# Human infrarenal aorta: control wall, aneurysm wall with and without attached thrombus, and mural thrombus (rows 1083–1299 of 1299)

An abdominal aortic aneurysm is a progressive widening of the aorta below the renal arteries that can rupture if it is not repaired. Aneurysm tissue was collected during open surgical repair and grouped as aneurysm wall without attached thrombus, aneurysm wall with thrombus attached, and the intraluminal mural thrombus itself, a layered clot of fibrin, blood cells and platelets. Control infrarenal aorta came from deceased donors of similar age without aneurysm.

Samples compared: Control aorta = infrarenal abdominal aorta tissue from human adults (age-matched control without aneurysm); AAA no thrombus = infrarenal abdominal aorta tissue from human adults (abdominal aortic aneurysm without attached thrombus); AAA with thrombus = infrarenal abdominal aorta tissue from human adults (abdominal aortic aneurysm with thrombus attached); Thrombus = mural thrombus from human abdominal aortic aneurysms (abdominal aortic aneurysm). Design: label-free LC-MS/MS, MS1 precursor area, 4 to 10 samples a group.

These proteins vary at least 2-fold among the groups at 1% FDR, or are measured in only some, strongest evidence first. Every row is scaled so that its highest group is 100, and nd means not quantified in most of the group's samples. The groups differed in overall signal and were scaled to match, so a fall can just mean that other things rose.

Gene	Control aorta	AAA no thrombus	AAA with thrombus	Thrombus
HK1	92	100	37	58
RPS21	77	100	32	nd
STRN3	58	30	35	100
HSPA9	51	100	40	27
KRT18	23	24	100	nd
KIAA1671	100	22	38	nd
CTNND1	100	80	24	nd
GPD1L	100	34	29	44
ARL3	100	55	22	nd
HCLS1	26	100	71	42
SGCB	100	41	32	62
IMPA1	100	53	36	nd
CAB39L	25	43	100	44
MAP2K1	100	25	nd	nd
RPL7A	50	100	23	nd
HNRNPUL2	55	100	29	28
STIP1	41	36	80	100
ITGB1	100	33	23	41
PYGL	44	61	24	100
GMPPA	100	93	38	55
HNRNPL	56	100	59	24
ALDH9A1	52	100	60	30
SCRN2	100	34	nd	nd
CORO1C	76	54	27	100
TUBB6	100	40	28	55
DLST	70	100	43	25
LRRFIP1	100	76	47	25
STX7	100	90	44	37
GFUS	41	50	54	100
HIKESHI	100	30	nd	nd
ARL6IP5	100	56	99	32
CCT6A	47	100	33	89
HNRNPF	32	100	39	27
GPC1	100	29	nd	nd
DNAJB4	100	25	30	37
GPC4	100	25	49	nd
THBS3	38	100	100	nd
DAB2	35	100	59	73
DYNC1LI2	100	49	36	45
GDI1	100	30	31	36
GSN	41	26	90	100
PSMA4	37	55	53	100
HNRNPD	49	100	57	29
SNTB2	100	42	nd	38
MDH1	56	39	70	100
HSPA2	100	32	36	39
YWHAZ	77	46	41	100
EEF1B2	68	100	91	33
RNASE4	32	26	100	54
AP1B1	73	100	37	94
UBXN6	100	31	80	nd
PITPNB	100	65	33	30
PPT1	94	100	82	38
GET3	33	37	37	100
RAP1B	50	31	29	100
NUCB2	74	100	52	31
GMDS	100	37	65	30
GNA13	100	97	31	54
CHI3L1	30	nd	nd	100
METTL7A	88	100	29	83
PSMD11	41	61	29	100
RPN1	46	100	32	36
RPS27L	90	100	nd	31
PBDC1	100	87	100	37
HYI	100	27	nd	nd
DNAJB1	38	56	100	nd
ARPC5L	100	58	35	47
CNN2	100	39	44	42
VAPA	91	100	35	48
RPA2	69	100	28	nd
EIF3J	46	33	100	99
DNAJC13	34	100	39	49
TALDO1	43	63	58	100
PITHD1	36	44	42	100
LAMB1	75	95	100	34
ESD	100	34	39	35
ACP1	37	46	63	100
HLA-DRB1	27	98	100	40
CARHSP1	41	40	58	100
SFXN3	100	63	35	41
CYRIB	38	84	100	82
AK1	100	34	55	86
CAB39	100	77	30	62
DFFA	100	39	nd	nd
RPL24	39	100	37	nd
SLMAP	100	45	66	30
ENO1	100	40	47	53
PGAM1	100	57	54	45
PSMB2	70	94	29	100
AK3	90	100	38	36
CALM2	100	45	42	46
MCTS1	35	50	67	100
NAPRT	36	38	53	100
UQCRFS1	33	41	83	100
FABP4	100	61	52	30
PRPSAP1	48	29	nd	100
P4HA1	30	100	99	nd
DDT	41	43	51	100
CPQ	100	29	39	79
SRI	59	64	38	100
PML	32	100	nd	nd
NDUFS8	44	100	nd	34
SH3BP1	60	100	nd	31
OXCT1	100	81	91	35
PDP1	36	100	nd	nd
CCT8	51	100	32	70
TSG101	100	43	39	32
FNTA	100	68	35	nd
SELENBP1	42	40	55	100
HDGF	86	100	41	38
USP7	39	100	nd	nd
ACOT13	57	100	96	44
TPSAB1	47	100	46	nd
TUBA1A	100	72	39	50
DPP3	34	60	33	100
GAPDH	100	37	45	44
HMOX2	32	100	nd	nd
MAGOHB	32	100	47	nd
CUL2	32	40	nd	100
PTGES3	100	82	69	34
HSP90AB1	98	100	60	45
NEK9	44	100	89	nd
RTN4	100	76	43	52
RPL9	49	100	45	nd
COPB2	77	100	nd	37
TRMT112	100	36	nd	nd
UFM1	100	92	56	37
GSS	34	45	35	100
CD81	100	49	34	nd
SRSF11	40	100	nd	nd
DNAJB2	34	57	85	100
MGST3	100	37	nd	nd
RPL36	40	100	nd	nd
HGS	100	54	35	44
GLO1	100	49	36	51
KLC1	100	44	33	41
ANXA11	100	64	34	65
CHMP2B	100	40	46	72
KPNB1	64	86	41	100
NT5E	100	51	81	40
CETP	nd	nd	43	100
SCAMP1	100	37	nd	nd
MTPN	57	49	46	100
GNAI3	97	100	74	39
ATP5F1B	76	100	38	42
SLC25A4	97	100	49	38
NPEPPS	100	61	48	48
WDR1	100	47	44	63
DLAT	44	100	35	38
UBA2	100	76	35	73
CHID1	36	100	nd	nd
DBI	100	72	81	35
ARF5	97	100	39	57
EPN2	100	38	nd	nd
TXNRD1	100	74	83	40
INPP5A	44	nd	100	nd
SYNCRIP	75	100	92	42
EIF2S2	40	83	100	88
PRKRA	100	44	57	nd
NAPA	53	50	63	100
ARHGDIB	40	98	83	100
CTNNA1	47	40	78	100
HSPB2	38	nd	100	nd
HMGB1	80	100	42	40
CLTC	67	100	40	56
DNPEP	100	70	43	37
COX6C	39	100	53	76
GMPPB	100	100	59	39
VAT1	100	76	68	41
SPECC1	100	39	nd	nd
ATP6V1A	39	65	74	100
MSN	100	71	38	74
PSIP1	60	100	52	39
PSMA1	45	74	59	100
ATP5F1A	76	100	65	48
LMAN2	54	100	63	40
ALDH18A1	45	100	nd	nd
ADK	39	41	100	77
ERP44	76	100	42	66
ARHGDIA	100	57	57	45
RAC1	100	56	60	42
LNPK	100	41	82	42
EIF3D	48	100	nd	nd
HSPD1	42	100	44	57
GALM	82	50	100	41
HAGH	44	57	61	100
NDUFS2	45	100	nd	91
PSME2	45	100	62	59
PDIA5	42	100	nd	61
C12orf75	100	42	45	nd
SRSF9	43	100	nd	nd
GGT5	41	100	nd	nd
CKAP4	46	99	100	41
DHRS4	50	100	nd	nd
ENTPD1	45	100	86	nd
PMM2	46	60	100	nd
HSD17B4	48	90	63	100
UBA1	100	64	42	90
CAPNS1	91	59	45	100
RAB5B	100	46	74	43
SOD1	100	50	42	67
PCNA	100	87	42	nd
ANXA1	100	51	45	45
RPS26	49	100	68	nd
MYO1E	47	100	47	51
BCL2L2	44	100	nd	nd
NUP210	47	100	52	47
PRDX6	58	49	64	100
CCT5	54	100	47	82
NMT1	100	45	nd	nd
CAPZA2	100	56	50	55
PRDX3	47	100	60	70
RHOA	100	48	71	64
TPP1	52	89	100	48
ACADVL	49	96	100	48
PA2G4	52	77	49	100
ETHE1	50	100	nd	nd